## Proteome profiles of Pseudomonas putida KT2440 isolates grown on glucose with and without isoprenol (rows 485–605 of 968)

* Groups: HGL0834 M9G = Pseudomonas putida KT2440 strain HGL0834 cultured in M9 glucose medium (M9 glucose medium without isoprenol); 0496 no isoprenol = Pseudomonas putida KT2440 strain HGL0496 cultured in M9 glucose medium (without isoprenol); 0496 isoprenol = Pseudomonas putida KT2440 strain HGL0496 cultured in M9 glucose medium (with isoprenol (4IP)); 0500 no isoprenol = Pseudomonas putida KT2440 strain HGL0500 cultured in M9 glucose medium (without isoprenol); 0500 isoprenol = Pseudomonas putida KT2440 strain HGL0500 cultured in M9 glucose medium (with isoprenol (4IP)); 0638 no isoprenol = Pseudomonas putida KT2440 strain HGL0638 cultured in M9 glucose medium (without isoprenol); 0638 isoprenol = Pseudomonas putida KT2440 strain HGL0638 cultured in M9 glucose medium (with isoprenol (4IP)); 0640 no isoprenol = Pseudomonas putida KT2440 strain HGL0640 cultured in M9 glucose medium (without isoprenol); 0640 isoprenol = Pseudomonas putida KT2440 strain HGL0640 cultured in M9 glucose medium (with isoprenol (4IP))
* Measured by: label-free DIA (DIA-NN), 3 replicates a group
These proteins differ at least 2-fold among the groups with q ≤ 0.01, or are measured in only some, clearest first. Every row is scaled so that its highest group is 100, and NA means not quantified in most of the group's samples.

| gene | accession | protein | HGL0834 M9G | 0496 no isoprenol | 0496 isoprenol | 0500 no isoprenol | 0500 isoprenol | 0638 no isoprenol | 0638 isoprenol | 0640 no isoprenol | 0640 isoprenol |
| --- | --- | --- | --- | --- | --- | --- | --- | --- | --- | --- | --- |
| yheS | Q88RD6 | Probable ATP-binding protein YheS | 31 | 67 | 28 | 73 | 37 | 100 | 54 | 92 | 62 |
| PP_3528 | Q88H37 | Putative aliphatic sulfonates-binding protein | 17 | 69 | 41 | 51 | 55 | 100 | 38 | 28 | NA |
| purH | Q88DK3 | Bifunctional purine biosynthesis protein PurH | 55 | 54 | 50 | 54 | 59 | 78 | 100 | 59 | 52 |
| yhgF | Q88R88 | Transcriptional accessory protein | 63 | 35 | 64 | 39 | 60 | 44 | 70 | 88 | 100 |
| PP_0430 | Q88QQ8 | Uncharacterized protein | 95 | 75 | 44 | 79 | 56 | 56 | 19 | 100 | 65 |
| PP_3441 | Q88HB9 | Uncharacterized protein | 100 | 50 | 28 | 48 | 11 | 23 | NA | NA | NA |
| astD | Q88EI4 | N-succinylglutamate 5-semialdehyde dehydrogenase | 44 | 64 | 45 | 59 | 36 | 100 | 37 | 55 | 36 |
| sbp-I | Q88EZ5 | Sulfate ABC transporter | 100 | 63 | 53 | 63 | 56 | 46 | 29 | 56 | 46 |
| cspA-I | Q88MP8 | Major cold shock protein | 64 | 55 | 34 | 56 | 33 | 100 | 26 | 82 | 57 |
| zinU | Q88E29 | P-loop guanosine triphosphatase-dependent zinc chaperone | 86 | 63 | 93 | 70 | 100 | 62 | 76 | 39 | 66 |
| PP_1111 | Q88NU3 | Synthetase | 75 | 95 | 57 | 84 | 55 | 100 | 11 | 66 | 63 |
| PP_3765 | Q88GF9 | H-NS family protein MvaT | 100 | 67 | 50 | 59 | 44 | 37 | 31 | 51 | 45 |
| dnaJ | Q88DU3 | Chaperone protein DnaJ | 73 | 39 | 56 | 41 | 65 | 69 | 80 | 77 | 100 |
| wbpM | Q88LX2 | Polysaccharide biosynthesis protein | 81 | 100 | 72 | 81 | 85 | 94 | 81 | 14 | 30 |
| ihfB | P0A128 | Integration host factor subunit beta | 100 | 86 | 69 | 91 | 63 | 61 | 22 | 59 | 55 |
| regA | Q88PG2 | Photosynthetic apparatus regulatory protein RegA | 54 | 59 | 25 | 69 | 30 | 100 | 30 | 97 | 29 |
| PP_1826 | Q88LV1 | Hydrolase, isochorismatase family | 42 | 48 | 70 | 44 | 61 | 72 | 100 | 71 | 86 |
| spuC-II | Q88CJ8 | Polyamine:pyruvate transaminase | 78 | 40 | 47 | 47 | 45 | 38 | 28 | 73 | 100 |
| PP_0396 | P59351 | UPF0229 protein PP_0396 | 100 | 37 | 30 | 32 | 12 | 7 | 15 | 42 | 24 |
| PP_2381 | Q88KA9 | Uncharacterized protein | 11 | NA | NA | NA | NA | NA | NA | 100 | NA |
| galU | Q88GA4 | UTP--glucose-1-phosphate uridylyltransferase | 100 | 63 | 48 | 62 | 52 | 87 | 74 | 96 | 91 |
| PP_0215 | Q88RB8 | Response regulator | 100 | 46 | 17 | 29 | 29 | 24 | 9 | 21 | 38 |
| hutU | Q88CZ6 | Urocanate hydratase | 43 | 6 | 49 | 44 | 81 | 83 | 100 | 58 | 80 |
| algP | Q88RD8 | Transcriptional regulatory protein AlgP | 74 | 100 | 77 | 77 | 62 | 59 | 31 | 73 | 55 |
| prc | Q88M55 | Tail-specific protease prc | 100 | 84 | 78 | 84 | 77 | 63 | 56 | 48 | 63 |
| ohr | Q88LR9 | Organic hydroperoxide resistance protein | 100 | 48 | 63 | 50 | 61 | 29 | 37 | 45 | 46 |
| PP_1454 | Q88MW4 | Gamma carbonic anhydrase family protein | 94 | 92 | 88 | 100 | 68 | 30 | 23 | 65 | 53 |
| PP_2111 | Q88L25 | Aerotaxis receptor | 100 | 68 | 20 | 91 | 27 | 91 | 38 | 68 | 39 |
| PP_0144 | Q88RI5 | Metalloprotease, insulinase family | 100 | 69 | 88 | 79 | 31 | 13 | 23 | 24 | 19 |
| czcR-III | Q88MY0 | Response regulator | NA | 7 | 7 | NA | 71 | 7 | 100 | NA | 26 |
| PP_3126 | Q88I75 | Polysaccharide exported protein | 100 | 27 | 12 | 21 | 18 | NA | NA | 19 | 12 |
| trmA | Q88E14 | tRNA/tmRNA (uracil-C(5))-methyltransferase | 53 | 46 | 28 | 35 | 31 | 92 | 100 | 63 | 38 |
| copB | Q88C04 |  | 22 | 24 | 53 | 33 | 46 | 39 | 100 | 22 | 75 |
| PP_1968 | Q88LG5 | TetR family transcriptional regulator | 68 | 64 | 69 | 64 | 96 | 100 | 96 | 22 | 43 |
| PP_2121 | Q88L16 | Lipoprotein | 100 | 78 | 28 | 69 | 26 | 69 | 32 | 73 | 72 |
| acsA2 | Q88DW6 | Acetyl-coenzyme A synthetase 2 | 100 | NA | 30 | 22 | 30 | 15 | NA | 30 | 18 |
| PP_4030 | Q88FQ7 | Enoyl-CoA hydratase/isomerase family protein | 32 | 76 | 83 | 75 | 86 | 14 | 66 | 80 | 100 |
| mcpS | Q88E10 | Methyl-accepting chemotaxis protein McpS | 67 | 98 | 30 | 100 | 23 | 97 | 25 | 28 | 20 |
| ileS | Q88Q92 | Isoleucine--tRNA ligase | 45 | 60 | 60 | 60 | 65 | 90 | 100 | 61 | 58 |
| aruG | Q88EI3 |  | 53 | 54 | 43 | 55 | 44 | 100 | 37 | 63 | 37 |
| csrA | Q88G93 | Translational regulator CsrA | 100 | 17 | 23 | 18 | 22 | 9 | NA | 13 | 20 |
| PP_2129 | Q88L08 | MOSC domain-containing protein | 100 | 36 | 23 | 20 | 15 | 28 | 13 | 49 | 15 |
| etfA | Q88F97 | Electron transfer flavoprotein subunit alpha | 45 | 59 | 48 | 54 | 54 | 51 | 42 | 54 | 100 |
| sad-I | Q88K05 | NAD+-dependent succinate semialdehyde dehydrogenase | 69 | 88 | 94 | 100 | 87 | 57 | 50 | 52 | 42 |
| argD | P59319 | Acetylornithine aminotransferase | 58 | 63 | 71 | 64 | 73 | 100 | 76 | 49 | 51 |
| dppA-III | Q88PG5 | Dipeptide ABC transporter-periplasmic binding protein | 86 | 48 | 38 | 58 | 37 | 100 | 39 | 89 | 42 |
| yghU | Q88IR6 | GSH-dependent disulfide bond oxidoreductase | 80 | 85 | 100 | 86 | 94 | 56 | 44 | 46 | 78 |
| PP_2867 | Q88IY2 | Pyridine nucleotide-disulphide oxidoreductase family protein | 89 | 81 | 76 | 87 | 78 | 33 | 16 | 100 | 91 |
| prr | Q88J48 | Gamma-aminobutyraldehyde dehydrogenase | NA | NA | 71 | NA | 94 | 11 | 40 | NA | 100 |
| kguT | Q88HI0 | 2-ketogluconate transporter, putative | 100 | 25 | 12 | 25 | 13 | 32 | NA | 17 | 13 |
| PP_0803 | Q88PP5 | Membrane fusion protein (MFP) family protein | 100 | 16 | NA | NA | 10 | 12 | NA | NA | NA |
| ydiU | Q88CW2 | Protein nucleotidyltransferase YdiU | 54 | 77 | 71 | 100 | 65 | 36 | 7 | 56 | 83 |
| cobO | Q88MA2 | Corrinoid adenosyltransferase | 70 | 33 | 44 | 17 | 11 | 79 | 100 | 63 | 96 |
| leuC | Q88LE8 | 3-isopropylmalate dehydratase large subunit | 66 | 64 | 47 | 66 | 55 | 100 | 82 | 90 | 70 |
| gcvT | Q88CI7 | Aminomethyltransferase | 29 | 30 | 24 | 21 | 32 | 36 | 30 | 100 | 66 |
| PP_5324 | Q88C59 | Response regulator | 100 | 98 | 33 | 97 | 35 | 81 | 30 | 64 | 34 |
| braF | Q88NR7 |  | 64 | 85 | 60 | 88 | 54 | 100 | 50 | 74 | 32 |
| PP_3705 | Q88GL6 | Uncharacterized protein | 100 | 8 | 9 | 35 | 14 | 9 | 10 | 6 | 11 |
| PP_2853 | Q88IZ6 | Transporter | 100 | 32 | 19 | 19 | 16 | NA | 24 | 31 | NA |
| PP_4249 | Q88F50 | KANL3/Tex30 alpha/beta hydrolase-like domain-containing protein | 68 | 100 | 98 | 57 | 93 | 78 | 41 | 11 | 55 |
| zapE | Q88NA0 | Cell division protein ZapE | 40 | 25 | 42 | 44 | 54 | 83 | 100 | 53 | 61 |
| deaD | Q88LR1 | ATP-dependent RNA helicase DeaD | 44 | 40 | 37 | 42 | 51 | 89 | 100 | 74 | 47 |
| paxB | Q88RG3 | Toxin secretion ATP-binding protein | 100 | 71 | 37 | 69 | 45 | 29 | 26 | 28 | 23 |
| PP_1309 | Q88NA3 | Z-ring associated protein G | 82 | 87 | 100 | 82 | 89 | 51 | 56 | 39 | 68 |
| davT | Q88RB9 | 5-aminovalerate aminotransferase DavT | 61 | 58 | 49 | 58 | 55 | 100 | 92 | 74 | 72 |
| ssuE | Q88R97 | FMN reductase (NADPH) | NA | 34 | 17 | 41 | 28 | 100 | NA | 82 | 24 |
| PP_1204 | Q88NK3 | Lipoprotein | 18 | 34 | 66 | 47 | 63 | 86 | 100 | 34 | 51 |
| lon-1 | Q88MX5 |  | 60 | 32 | 66 | 35 | 74 | 66 | 93 | 44 | 100 |
| PP_2449 | Q88K43 | SPOR domain-containing protein | 31 | 41 | 54 | 44 | 49 | 63 | 100 | 56 | 63 |
| davD | Q88RC0 | Glutarate-semialdehyde dehydrogenase | 66 | 60 | 49 | 61 | 51 | 100 | 90 | 59 | 62 |
| sodA | Q88PA4 | Superoxide dismutase | NA | NA | NA | NA | NA | NA | NA | 100 | 12 |
| aspA | Q88C45 | Aspartate ammonia-lyase | 55 | 93 | 88 | 100 | 79 | 54 | 74 | 42 | 57 |
| PP_0370 | Q88QW4 | 3-methylmercaptopropionyl-CoA dehydrogenase | 91 | 96 | 44 | 92 | 67 | 41 | 8 | 100 | 63 |
| bkdB | Q88EQ0 | Dihydrolipoamide acetyltransferase component of pyruvate dehydrogenase complex | 88 | 26 | 100 | 23 | 72 | 30 | 74 | 28 | 12 |
| rpmF | Q88LL9 | Large ribosomal subunit protein bL32 | 69 | 59 | 43 | 66 | 51 | 100 | 81 | 90 | 60 |
| PP_5252 | Q88CC9 | Amidohydrolase 3 domain-containing protein | 100 | 22 | 17 | 34 | 11 | NA | NA | 65 | 14 |
| PP_1153 | Q88NQ2 | Lipoprotein | 34 | 70 | NA | 67 | NA | 42 | NA | 100 | 25 |
| rapA | Q88NR0 | RNA polymerase-associated protein RapA | 52 | 60 | 79 | 59 | 85 | 64 | 100 | 50 | 59 |
| ybgJ | Q88E90 | Allophanate hydrolase subunit | 54 | 40 | 38 | 84 | 100 | 27 | 13 | 30 | 95 |
| fklB-I | Q88Q14 | Peptidyl-prolyl cis-trans isomerase | 45 | 52 | 52 | 55 | 62 | 64 | 100 | 57 | 59 |
| ccmE | Q88EX9 | Cytochrome c-type biogenesis protein CcmE | 43 | 72 | 25 | 83 | 34 | 100 | 31 | 70 | 45 |
| PP_2628 | Q88JM1 | Uncharacterized ABC transporter ATP-binding protein HI_1051 | 11 | 18 | 33 | 19 | 38 | 21 | 19 | 17 | 100 |
| cysA | Q88CL2 | Sulfate/thiosulfate import ATP-binding protein CysA | 54 | 70 | 37 | 75 | 41 | 98 | 27 | 100 | 47 |
| folB | Q88QU4 | 7,8-dihydroneopterin aldolase | 13 | 43 | 11 | 34 | 42 | 82 | 100 | 55 | 52 |
| gcvP2 | Q88CI9 | Glycine dehydrogenase (decarboxylating) 2 | 100 | 40 | 15 | 32 | 11 | NA | NA | 13 | NA |
| glgE | Q88FM9 | Alpha-1,4-glucan:maltose-1-phosphate maltosyltransferase | 100 | 22 | 23 | 7 | 25 | 25 | 33 | 43 | 23 |
| PP_1359 | Q88N57 | Membrane protein FxsA | 39 | 10 | 70 | 10 | 75 | 54 | 72 | 12 | 100 |
| topA | Q88KZ9 | DNA topoisomerase 1 | 53 | 43 | 49 | 46 | 48 | 75 | 100 | 42 | 46 |
| PP_1824 | Q88LV3 | Smr domain protein | 13 | 13 | 24 | 15 | 17 | 71 | 100 | 69 | 82 |
| PP_0742 | Q88PV6 | Renalase | 93 | 100 | 73 | 99 | 54 | 41 | 29 | 76 | 73 |
| PP_1686 | Q88M88 | Glutathione peroxidase | 92 | 73 | 100 | 98 | 54 | 6 | NA | 51 | 7 |
| cioA | Q88E17 | Ubiquinol oxidase subunit I, cyanide insensitive | 16 | 66 | 32 | 62 | 31 | 30 | 20 | 100 | NA |
| PP_0318 | Q88R16 | DUF904 domain-containing protein | 77 | 84 | 15 | 86 | 18 | 100 | 95 | 91 | 19 |
| PP_2314 | Q88KH6 | Class I SAM-dependent methyltransferase | NA | NA | NA | NA | NA | NA | NA | 22 | 100 |
| PP_3823 | Q88GA2 | Cytochrome c-type protein | 100 | NA | NA | NA | 12 | NA | NA | NA | NA |
| lctP | Q88DT4 |  | 11 | 10 | 30 | 17 | 16 | 18 | 12 | 100 | 21 |
| rbbA | Q88CH4 | Ribosome-associated ATPase | 100 | 7 | 64 | NA | NA | NA | NA | NA | NA |
| PP_4817 | Q88DK8 | MaoC domain protein | 65 | 48 | 40 | 51 | 41 | 33 | 25 | 42 | 100 |
| cyaY | Q88CF6 | Iron-sulfur cluster assembly protein CyaY | 32 | 27 | 30 | 24 | 31 | 69 | 100 | 34 | 40 |
| PP_0759 | Q88PT9 | Peptidase M48 domain-containing protein | 100 | 62 | 53 | 59 | 68 | 42 | 34 | 73 | 81 |
| PP_0188 | Q88RE3 | Uroporphyrin-III C-methyltransferase | 100 | 64 | 64 | 65 | 64 | 48 | 41 | 67 | 69 |
| hsdR | Q88DS9 | Type I restriction enzyme EcoAI R protein | 100 | 22 | 7 | 36 | 15 | 11 | NA | 12 | NA |
| PP_2462 | Q88K30 | Lipoprotein | 32 | 27 | 79 | 42 | 96 | 50 | 100 | 49 | 89 |
| glnK | Q88CE7 | Activator of NRII(GlnL/NtrB) phosphatase | 52 | 60 | 100 | 71 | 88 | 35 | 40 | 34 | 83 |
| gstB | Q88LN5 | Glutathione S-transferase reducing arsenate to arsenite | 100 | 24 | 19 | 28 | 14 | NA | NA | 57 | 55 |
| yejA | Q88FF0 | Microcin C transporter-periplasmic binding protein | 74 | 78 | 96 | 80 | 100 | 42 | 66 | 45 | 80 |
| potF-II | Q88I54 | Putrescine-binding periplasmic protein | 18 | 26 | 24 | NA | 21 | 26 | 17 | 100 | 63 |
| PP_4521 | Q88EE4 | Aerotaxis receptor | 100 | NA | NA | 11 | NA | NA | NA | NA | NA |
| astA-II | Q88EI2 | Arginine N-succinyltransferase, subunit alpha | 59 | 71 | 47 | 69 | 53 | 100 | 51 | 68 | 34 |
| catB | Q88GK6 | Muconate cycloisomerase 1 | 100 | NA | NA | 8 | NA | NA | NA | NA | NA |
| murE | Q88N81 | UDP-N-acetylmuramoyl-L-alanyl-D-glutamate--2,6-diaminopimelate ligase | 100 | 72 | 68 | 69 | 72 | 44 | 38 | 51 | 55 |
| PP_0183 | Q88RE7 | Glutathione S-transferase | 100 | 63 | 64 | 75 | 63 | 77 | 36 | 98 | 97 |
| ppiB | Q88IU6 | Peptidyl-prolyl cis-trans isomerase | 62 | 67 | 89 | 67 | 87 | 47 | 89 | 66 | 100 |
| PP_0254 | Q88R80 | Thioesterase | 93 | 100 | 63 | 88 | 65 | 42 | 21 | 20 | 20 |
| bioD | Q88QW8 | ATP-dependent dethiobiotin synthetase BioD | 100 | 65 | 60 | 59 | 56 | 25 | 36 | 61 | 61 |
| tas | Q88N98 | Protein tas | 100 | 59 | 63 | 57 | 61 | 72 | 71 | 24 | 48 |
| PP_4261 | Q88F38 | Cation-transporting P-type ATPase | 26 | 99 | NA | 100 | NA | 95 | NA | 63 | 17 |
| PP_0335 | Q88QZ9 | Glutathione S-transferase family protein | 68 | 100 | 93 | 94 | 89 | 44 | 30 | 59 | 68 |
| PP_4200 | Q88F98 | Solute-binding protein family 3/N-terminal domain-containing protein | 86 | 81 | 100 | 89 | 84 | 31 | 31 | 46 | 84 |
| clpA | Q88FS5 | ATP-dependent serine protease | 94 | 70 | 50 | 63 | 51 | 100 | 61 | 69 | 61 |
| PP_3527 | Q88H38 | Transcriptional regulator, TetR family | 16 | 69 | 82 | 63 | 100 | 58 | 59 | 67 | 92 |